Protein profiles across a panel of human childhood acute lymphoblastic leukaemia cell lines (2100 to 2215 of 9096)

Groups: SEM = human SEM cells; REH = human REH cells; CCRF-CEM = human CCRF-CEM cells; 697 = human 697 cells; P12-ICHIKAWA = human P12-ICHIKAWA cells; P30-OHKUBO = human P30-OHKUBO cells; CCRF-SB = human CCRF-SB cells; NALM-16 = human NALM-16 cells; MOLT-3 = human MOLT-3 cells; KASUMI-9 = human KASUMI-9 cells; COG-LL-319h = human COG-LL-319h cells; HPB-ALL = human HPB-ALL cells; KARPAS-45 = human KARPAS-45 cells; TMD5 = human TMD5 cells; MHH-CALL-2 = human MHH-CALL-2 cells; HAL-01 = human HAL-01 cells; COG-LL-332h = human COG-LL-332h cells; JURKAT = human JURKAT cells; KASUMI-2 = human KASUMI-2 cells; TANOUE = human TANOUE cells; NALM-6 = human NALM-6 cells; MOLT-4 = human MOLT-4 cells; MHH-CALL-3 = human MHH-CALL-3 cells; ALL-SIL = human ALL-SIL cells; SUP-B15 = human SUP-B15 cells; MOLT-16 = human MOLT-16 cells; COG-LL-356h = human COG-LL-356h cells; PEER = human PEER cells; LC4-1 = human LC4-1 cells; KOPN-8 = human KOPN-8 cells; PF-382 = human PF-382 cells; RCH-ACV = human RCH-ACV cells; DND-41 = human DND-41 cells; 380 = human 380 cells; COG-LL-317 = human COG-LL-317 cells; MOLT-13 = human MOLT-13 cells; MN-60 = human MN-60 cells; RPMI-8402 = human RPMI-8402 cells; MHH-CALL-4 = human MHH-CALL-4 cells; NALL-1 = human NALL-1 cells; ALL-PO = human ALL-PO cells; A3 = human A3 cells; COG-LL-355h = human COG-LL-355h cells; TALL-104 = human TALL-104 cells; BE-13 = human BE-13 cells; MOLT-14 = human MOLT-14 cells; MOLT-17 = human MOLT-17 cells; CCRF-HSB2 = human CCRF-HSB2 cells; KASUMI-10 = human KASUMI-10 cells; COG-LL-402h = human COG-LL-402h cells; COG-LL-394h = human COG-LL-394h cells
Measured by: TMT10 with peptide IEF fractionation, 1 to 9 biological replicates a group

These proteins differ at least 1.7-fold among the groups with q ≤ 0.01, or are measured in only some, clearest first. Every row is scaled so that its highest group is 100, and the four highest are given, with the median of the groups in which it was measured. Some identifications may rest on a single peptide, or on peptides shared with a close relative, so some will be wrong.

COL5A1, Collagen alpha-1(V) chain [P20908] | RPMI-8402 (100), REH (90), TMD5 (51), HAL-01 (44), median of 51 (18)
ZC3H8, zinc finger CCCH-type containing 8 [ENSP00000272570.5] | TANOUE (100), NALM-16 (95), P30-OHKUBO (94), KASUMI-9 (92), median of 51 (60)
PACSIN1, Protein kinase C and casein kinase substrate in neurons protein 1 [Q9BY11] | CCRF-SB (100), SUP-B15 (79), KOPN-8 (74), NALL-1 (57), median of 51 (14)
PARP4, Protein mono-ADP-ribosyltransferase PARP4 [Q9UKK3] | TALL-104 (100), CCRF-SB (61), COG-LL-356h (52), TANOUE (45), median of 51 (21)
MRM2, rRNA methyltransferase 2, mitochondrial [Q9UI43] | KASUMI-10 (100), MHH-CALL-4 (77), TANOUE (77), COG-LL-356h (75), median of 51 (49)
FAM171A2, Protein FAM171A2 [A8MVW0] | 697 (100), MOLT-14 (99), CCRF-HSB2 (98), REH (86), median of 51 (51)
ASS1, Argininosuccinate synthase [P00966] | SUP-B15 (100), ALL-PO (81), COG-LL-402h (51), JURKAT (47), median of 51 (17)
POLRMT, DNA-directed RNA polymerase, mitochondrial [O00411] | 697 (100), ALL-PO (97), NALM-6 (83), NALL-1 (78), median of 51 (48)
MTX2, Metaxin-2 [O75431] | MN-60 (100), BE-13 (95), KARPAS-45 (93), MOLT-14 (93), median of 51 (73)
MAST2, Microtubule-associated serine/threonine-protein kinase 2 [Q6P0Q8] | ALL-PO (100), RPMI-8402 (98), MOLT-3 (91), P12-ICHIKAWA (87), median of 51 (50)
DPYSL3, Dihydropyrimidinase-related protein 3 [Q14195] | SEM (100), HAL-01 (42), RCH-ACV (27), COG-LL-394h (27), median of 51 (17)
NDRG1, Protein NDRG1 [Q92597] | TMD5 (100), NALL-1 (82), TANOUE (61), CCRF-HSB2 (60), median of 51 (21)
TSPAN6, tetraspanin 6 [ENSP00000482130.1] | PF-382 (100), COG-LL-332h (68), COG-LL-317 (54), CCRF-SB (26), median of 34 (8)
GHDC, GH3 domain-containing protein [Q8N2G8] | PEER (100), BE-13 (89), TANOUE (79), COG-LL-394h (72), median of 51 (46)
STK38, Serine/threonine-protein kinase 38 [Q15208] | 380 (100), COG-LL-394h (100), MHH-CALL-4 (99), COG-LL-355h (96), median of 51 (64)
ACYP2, Acylphosphatase-2 [P14621] | MN-60 (100), COG-LL-394h (100), COG-LL-332h (59), TALL-104 (55), median of 51 (37)
CAV1, Caveolin-1 [Q03135] | SUP-B15 (100), TMD5 (31), MHH-CALL-3 (13), BE-13 (12), median of 51 (5)
TESPA1, Protein TESPA1 [A2RU30] | COG-LL-317 (100), P12-ICHIKAWA (86), TALL-104 (84), RPMI-8402 (83), median of 51 (31)
CGN, Cingulin [Q9P2M7] | SEM (100), JURKAT (94), HPB-ALL (91), A3 (84), median of 51 (38)
KIF1C, Kinesin-like protein KIF1C [O43896] | CCRF-SB (100), COG-LL-356h (89), NALM-16 (60), TALL-104 (60), median of 51 (39)
DSTYK, Dual serine/threonine and tyrosine protein kinase [Q6XUX3] | RPMI-8402 (100), TALL-104 (75), 697 (74), CCRF-HSB2 (73), median of 51 (52)
TCF7, Transcription factor 7 [P36402] | HPB-ALL (100), MOLT-3 (100), MOLT-4 (97), RPMI-8402 (88), median of 50 (18)
CCM2, Cerebral cavernous malformations 2 protein [Q9BSQ5] | COG-LL-394h (100), CCRF-HSB2 (87), KOPN-8 (86), MHH-CALL-4 (80), median of 51 (39)
AUTS2, activator of transcription and developmental regulator AUTS2 [ENSP00000496726.1] | 697 (100), RCH-ACV (87), KASUMI-2 (85), TANOUE (80), median of 51 (47)
AGFG2, Arf-GAP domain and FG repeat-containing protein 2 [O95081] | TALL-104 (100), COG-LL-356h (74), CCRF-SB (71), COG-LL-394h (50), median of 51 (33)
ARSD, Arylsulfatase D [P51689] | KASUMI-10 (100), MHH-CALL-3 (63), COG-LL-355h (58), KASUMI-2 (54), median of 51 (26)
ARMCX2, Armadillo repeat-containing X-linked protein 2 [Q7L311] | SEM (100), RPMI-8402 (96), MOLT-13 (70), COG-LL-356h (69), median of 49 (16)
CDKN2D, Cyclin-dependent kinase 4 inhibitor D [P55273] | JURKAT (100), HPB-ALL (87), COG-LL-317 (84), MOLT-3 (82), median of 51 (33)
HLA-DQB1, HLA class II histocompatibility antigen, DQ beta 1 chain [P01920] | TMD5 (100), CCRF-SB (99), MHH-CALL-2 (67), MN-60 (56), median of 51 (11)
GTF3A, Transcription factor IIIA [Q92664] | SEM (100), DND-41 (86), P12-ICHIKAWA (80), MN-60 (74), median of 51 (49)
PFN2, Profilin-2 [P35080] | JURKAT (100), MOLT-14 (86), MOLT-13 (70), PF-382 (63), median of 46 (16)
IL27RA, Interleukin-27 receptor subunit alpha [Q6UWB1] | TALL-104 (100), CCRF-SB (82), COG-LL-317 (61), COG-LL-356h (52), median of 51 (28)
TSC22D1, TSC22 domain family protein 1 [Q15714] | TANOUE (100), KARPAS-45 (79), CCRF-HSB2 (77), P12-ICHIKAWA (65), median of 51 (41)
SYAP1, Synapse-associated protein 1 [Q96A49] | TANOUE (100), NALM-16 (67), COG-LL-356h (64), CCRF-SB (64), median of 51 (42)
POLR1D, Protein POLR1D, isoform 2 [P0DPB5] | SEM (100), HPB-ALL (55), MOLT-16 (47), TANOUE (45), median of 51 (36)
DPEP1, Dipeptidase 1 [P16444] | MHH-CALL-4 (100), TMD5 (93), COG-LL-355h (84), MHH-CALL-2 (78), median of 51 (16)
COMMD10, COMM domain containing 10 [ENSP00000427319.1] | TALL-104 (100), DND-41 (82), NALM-16 (74), COG-LL-394h (74), median of 51 (55)
CARNMT1, Carnosine N-methyltransferase [Q8N4J0] | SEM (100), A3 (77), HPB-ALL (72), ALL-PO (67), median of 51 (52)
ENGASE, Cytosolic endo-beta-N-acetylglucosaminidase [Q8NFI3] | KASUMI-10 (100), TMD5 (92), ALL-PO (86), MOLT-13 (86), median of 51 (61)
ARPC5L, Actin-related protein 2/3 complex subunit 5-like protein [Q9BPX5] | TALL-104 (100), SUP-B15 (67), CCRF-SB (60), COG-LL-356h (58), median of 51 (38)
FBXO4, F-box only protein 4 [Q9UKT5] | KASUMI-2 (100), KASUMI-10 (93), 697 (90), HPB-ALL (87), median of 51 (68)
TMEM38A, Trimeric intracellular cation channel type A [Q9H6F2] | COG-LL-356h (100), LC4-1 (90), MHH-CALL-2 (86), CCRF-SB (71), median of 47 (24)
PDIA6, Protein disulfide-isomerase A6 [Q15084] | COG-LL-402h (100), NALM-6 (96), RCH-ACV (91), KASUMI-2 (82), median of 51 (53)
PIK3C2B, phosphatidylinositol-4-phosphate 3-kinase catalytic subunit type 2 beta [ENSP00000400561.2] | RPMI-8402 (100), MHH-CALL-4 (80), 380 (75), MOLT-14 (70), median of 51 (44)
PELI2, E3 ubiquitin-protein ligase pellino homolog 2 [Q9HAT8] | MOLT-13 (100), HPB-ALL (98), MOLT-4 (87), JURKAT (85), median of 51 (59)
SLC7A2, Cationic amino acid transporter 2 [P52569] | 697 (100), SEM (88), RCH-ACV (45), MOLT-16 (22), median of 50 (11)
ADGRG1, adhesion G protein-coupled receptor G1 [ENSP00000500676.1] | ALL-SIL (100), MHH-CALL-4 (94), RPMI-8402 (90), MOLT-4 (89), median of 51 (19)
RETREG1, Reticulophagy regulator 1 [Q9H6L5] | NALM-6 (100), NALL-1 (97), HAL-01 (86), KASUMI-2 (84), median of 51 (47)
ANO10, Anoctamin-10 [Q9NW15] | COG-LL-394h (100), COG-LL-356h (69), TALL-104 (62), KASUMI-2 (58), median of 51 (38)
IAH1, isoamyl acetate hydrolyzing esterase 1 (putative) [ENSP00000419807.1] | TALL-104 (100), COG-LL-394h (93), MN-60 (78), DND-41 (77), median of 51 (47)
IFIT5, Interferon-induced protein with tetratricopeptide repeats 5 [Q13325] | COG-LL-356h (100), CCRF-SB (92), TALL-104 (84), KASUMI-2 (81), median of 51 (49)
HSPBAP1, HSPB1-associated protein 1 [Q96EW2] | RPMI-8402 (100), MN-60 (98), MOLT-14 (94), MHH-CALL-3 (84), median of 51 (65)
EIF2AK4, eIF-2-alpha kinase GCN2 [Q9P2K8] | TMD5 (100), MHH-CALL-2 (97), COG-LL-355h (87), MHH-CALL-4 (86), median of 51 (59)
LTB, Lymphotoxin-beta [Q06643] | TALL-104 (100), HPB-ALL (48), MOLT-13 (46), KOPN-8 (40), median of 47 (11)
AGK, Acylglycerol kinase, mitochondrial [Q53H12] | TALL-104 (100), COG-LL-356h (80), CCRF-SB (77), MOLT-3 (77), median of 51 (56)
TTC7A, Tetratricopeptide repeat protein 7A [Q9ULT0] | 380 (100), COG-LL-355h (99), MHH-CALL-4 (95), SUP-B15 (93), median of 51 (69)
SMYD2, N-lysine methyltransferase SMYD2 [Q9NRG4] | SUP-B15 (100), 697 (91), KASUMI-2 (82), MHH-CALL-3 (77), median of 51 (47)
GCNT1, Beta-1,3-galactosyl-O-glycosyl-glycoprotein beta-1,6-N-acetylglucosaminyltransferase [Q02742] | RPMI-8402 (100), MOLT-16 (54), NALM-6 (45), TALL-104 (42), median of 51 (22)
ZBTB33, Transcriptional regulator Kaiso [Q86T24] | KASUMI-10 (100), COG-LL-402h (64), MHH-CALL-3 (62), COG-LL-319h (58), median of 51 (42)
PC, Pyruvate carboxylase, mitochondrial [P11498] | KASUMI-9 (100), ALL-PO (98), DND-41 (92), 697 (90), median of 51 (70)
MDM4, Protein Mdm4 [O15151] | MN-60 (100), COG-LL-402h (93), REH (81), COG-LL-319h (71), median of 51 (36)
DHPS, Deoxyhypusine synthase [P49366] | JURKAT (100), DND-41 (96), BE-13 (83), TANOUE (78), median of 51 (43)
C8orf82, UPF0598 protein C8orf82 [Q6P1X6] | RPMI-8402 (100), COG-LL-355h (94), KASUMI-9 (73), SEM (69), median of 51 (44)
PLAUR, Urokinase plasminogen activator surface receptor [Q03405] | KASUMI-10 (100), ALL-PO (62), KOPN-8 (55), 697 (53), median of 51 (24)
PMM2, Phosphomannomutase 2 [O15305] | MN-60 (100), CCRF-SB (84), COG-LL-356h (79), ALL-PO (74), median of 51 (57)
CCPG1, Cell cycle progression protein 1 [Q9ULG6] | TMD5 (100), NALM-16 (66), SUP-B15 (52), MHH-CALL-2 (44), median of 51 (26)
DEPTOR, DEP domain-containing mTOR-interacting protein [Q8TB45] | KASUMI-10 (100), MOLT-14 (67), MN-60 (45), TMD5 (26), median of 48 (12)
SHROOM3, shroom family member 3 [ENSP00000494970.1] | 697 (100), COG-LL-355h (70), REH (69), COG-LL-402h (48), median of 48 (19)
KHK, Ketohexokinase [P50053] | COG-LL-394h (100), NALL-1 (68), MHH-CALL-3 (64), LC4-1 (56), median of 51 (37)
DNASE2, Deoxyribonuclease-2-alpha [O00115] | TALL-104 (100), COG-LL-394h (65), PEER (51), ALL-SIL (47), median of 51 (30)
HOOK2, Protein Hook homolog 2 [Q96ED9] | REH (100), BE-13 (88), COG-LL-394h (81), MHH-CALL-4 (81), median of 51 (59)
TMEM106B, Transmembrane protein 106B [Q9NUM4] | TALL-104 (100), COG-LL-394h (89), COG-LL-317 (89), NALM-6 (88), median of 51 (56)
ELF1, ETS-related transcription factor Elf-1 [P32519] | TANOUE (100), KASUMI-9 (88), KOPN-8 (79), 380 (79), median of 51 (49)
DACH1, Dachshund homolog 1 [Q9UI36] | MHH-CALL-3 (100), KARPAS-45 (70), 697 (56), COG-LL-402h (30), median of 42 (5)
PLEKHO1, Pleckstrin homology domain-containing family O member 1 [Q53GL0] | KOPN-8 (100), 380 (78), COG-LL-356h (74), KASUMI-10 (67), median of 51 (36)
CDK2AP1, Cyclin-dependent kinase 2-associated protein 1 [O14519] | HPB-ALL (100), MOLT-14 (91), MOLT-13 (89), KASUMI-9 (89), median of 51 (57)
HLTF, helicase like transcription factor [ENSP00000420745.1] | HPB-ALL (100), JURKAT (80), A3 (79), P12-ICHIKAWA (76), median of 51 (53)
TNS1, tensin 1 [ENSP00000406016.1] | NALL-1 (100), COG-LL-355h (95), RCH-ACV (93), MHH-CALL-4 (92), median of 51 (22)
CYTH1, Cytohesin-1 [Q15438] | CCRF-SB (100), COG-LL-356h (97), MOLT-14 (89), TALL-104 (84), median of 51 (44)
CP, Ceruloplasmin [P00450] | KASUMI-10 (100), COG-LL-355h (79), ALL-PO (61), MN-60 (55), median of 50 (15)
SSBP2, Single-stranded DNA-binding protein 2 [P81877] | COG-LL-394h (100), KASUMI-9 (74), MHH-CALL-4 (63), COG-LL-355h (59), median of 51 (35)
HEXA, Beta-hexosaminidase subunit alpha [P06865] | TALL-104 (100), KASUMI-10 (84), COG-LL-355h (65), COG-LL-394h (61), median of 51 (34)
NEK7, Serine/threonine-protein kinase Nek7 [Q8TDX7] | MOLT-13 (100), MOLT-14 (66), A3 (66), JURKAT (51), median of 51 (27)
AL049629.2, novel protein [ENSP00000437122.1] | HPB-ALL (100), TALL-104 (95), COG-LL-394h (94), KASUMI-9 (90), median of 51 (51)
FMNL3, Formin-like protein 3 [Q8IVF7] | SEM (100), SUP-B15 (71), RPMI-8402 (61), TMD5 (56), median of 46 (29)
WDR37, WD repeat-containing protein 37 [Q9Y2I8] | COG-LL-394h (100), COG-LL-355h (84), MHH-CALL-4 (65), TALL-104 (65), median of 51 (38)
GYG2, Glycogenin-2 [O15488] | PEER (100), BE-13 (77), CCRF-CEM (75), REH (59), median of 38 (9)
GPSM2, G-protein-signaling modulator 2 [P81274] | RPMI-8402 (100), KARPAS-45 (97), HPB-ALL (73), MHH-CALL-3 (70), median of 51 (46)
RFESD, Rieske domain-containing protein [Q8TAC1] | BE-13 (100), PEER (64), A3 (60), KARPAS-45 (57), median of 51 (21)
CHMP7, Charged multivesicular body protein 7 [Q8WUX9] | A3 (100), TANOUE (86), JURKAT (76), HPB-ALL (64), median of 51 (46)
PTPN6, Tyrosine-protein phosphatase non-receptor type 6 [P29350] | SEM (100), MOLT-16 (98), KASUMI-10 (94), CCRF-SB (93), median of 51 (40)
WAS, Actin nucleation-promoting factor WAS [P42768] | TALL-104 (100), NALL-1 (76), MOLT-16 (76), COG-LL-394h (74), median of 51 (55)
ARPC3, Actin-related protein 2/3 complex subunit 3 [O15145] | TALL-104 (100), CCRF-SB (57), COG-LL-356h (56), COG-LL-394h (54), median of 51 (39)
SNX22, Sorting nexin-22 [Q96L94] | COG-LL-402h (100), MHH-CALL-2 (77), RCH-ACV (76), MHH-CALL-3 (62), median of 51 (22)
ANKRD44, ankyrin repeat domain 44 [ENSP00000496628.1] | TALL-104 (100), CCRF-HSB2 (57), COG-LL-394h (55), COG-LL-317 (40), median of 51 (19)
SKIC2, Superkiller complex protein 2 [Q15477] | ALL-PO (100), BE-13 (89), COG-LL-402h (83), CCRF-SB (80), median of 51 (67)
APBA1, Amyloid-beta A4 precursor protein-binding family A member 1 [Q02410] | SEM (100), KASUMI-2 (74), 697 (69), RCH-ACV (68), median of 51 (24)
MTHFSD, Methenyltetrahydrofolate synthase domain-containing protein [Q2M296] | MN-60 (100), COG-LL-319h (84), KASUMI-10 (83), KASUMI-2 (81), median of 51 (52)
LACC1, Purine nucleoside phosphorylase LACC1 [Q8IV20] | MN-60 (100), TALL-104 (87), COG-LL-394h (64), KASUMI-10 (63), median of 51 (31)
ABAT, 4-aminobutyrate aminotransferase, mitochondrial [P80404] | KASUMI-9 (100), TALL-104 (82), LC4-1 (75), MN-60 (73), median of 51 (39)
GALNT2, Polypeptide N-acetylgalactosaminyltransferase 2 [Q10471] | 697 (100), SUP-B15 (80), MOLT-13 (80), ALL-SIL (76), median of 51 (52)
PIK3R5, phosphoinositide-3-kinase regulatory subunit 5 [ENSP00000462680.1] | P12-ICHIKAWA (100), KASUMI-10 (93), CCRF-HSB2 (81), ALL-SIL (81), median of 51 (33)
C12orf57, Protein C10 [Q99622] | SUP-B15 (100), COG-LL-319h (96), RCH-ACV (92), KASUMI-2 (88), median of 51 (49)
RALGAPA2, Ral GTPase-activating protein subunit alpha-2 [Q2PPJ7] | TALL-104 (100), BE-13 (76), TMD5 (68), COG-LL-332h (57), median of 51 (39)
LIMS2, LIM and senescent cell antigen-like-containing domain protein 2 [Q7Z4I7] | MHH-CALL-4 (100), COG-LL-355h (88), COG-LL-394h (64), COG-LL-319h (53), median of 51 (26)
FLAD1, FAD synthase [Q8NFF5] | MN-60 (100), TANOUE (92), ALL-PO (75), COG-LL-356h (65), median of 51 (42)
GRAMD4, GRAM domain-containing protein 4 [Q6IC98] | COG-LL-355h (100), SUP-B15 (85), COG-LL-402h (85), PF-382 (82), median of 51 (49)
ARL10, ADP-ribosylation factor-like protein 10 [Q8N8L6] | COG-LL-402h (100), MOLT-14 (96), COG-LL-355h (86), KASUMI-2 (77), median of 48 (26)
WARS1, Tryptophan--tRNA ligase, cytoplasmic [P23381] | CCRF-SB (100), COG-LL-356h (89), TALL-104 (87), LC4-1 (80), median of 51 (33)
MACF1, microtubule actin crosslinking factor 1 [ENSP00000362016.2] | NALL-1 (100), KASUMI-9 (62), P30-OHKUBO (62), KASUMI-2 (60), median of 51 (39)
SPIN1, Spindlin-1 [Q9Y657] | COG-LL-355h (100), MHH-CALL-3 (89), 380 (82), COG-LL-319h (78), median of 51 (56)
CTSZ, Cathepsin Z [Q9UBR2] | CCRF-SB (100), KASUMI-10 (82), COG-LL-356h (79), NALM-16 (61), median of 51 (22)
MBOAT7, Membrane-bound acylglycerophosphatidylinositol O-acyltransferase MBOAT7 [Q96N66] | COG-LL-394h (100), MOLT-13 (93), MOLT-16 (87), TMD5 (83), median of 51 (48)
XYLB, Xylulose kinase [O75191] | BE-13 (100), PEER (70), JURKAT (51), A3 (49), median of 51 (34)
PKD2, Polycystin-2 [Q13563] | MHH-CALL-3 (100), KASUMI-9 (94), 697 (86), COG-LL-319h (85), median of 51 (46)
HAGH, Hydroxyacylglutathione hydrolase, mitochondrial [Q16775] | JURKAT (100), TALL-104 (100), A3 (82), CCRF-HSB2 (73), median of 51 (46)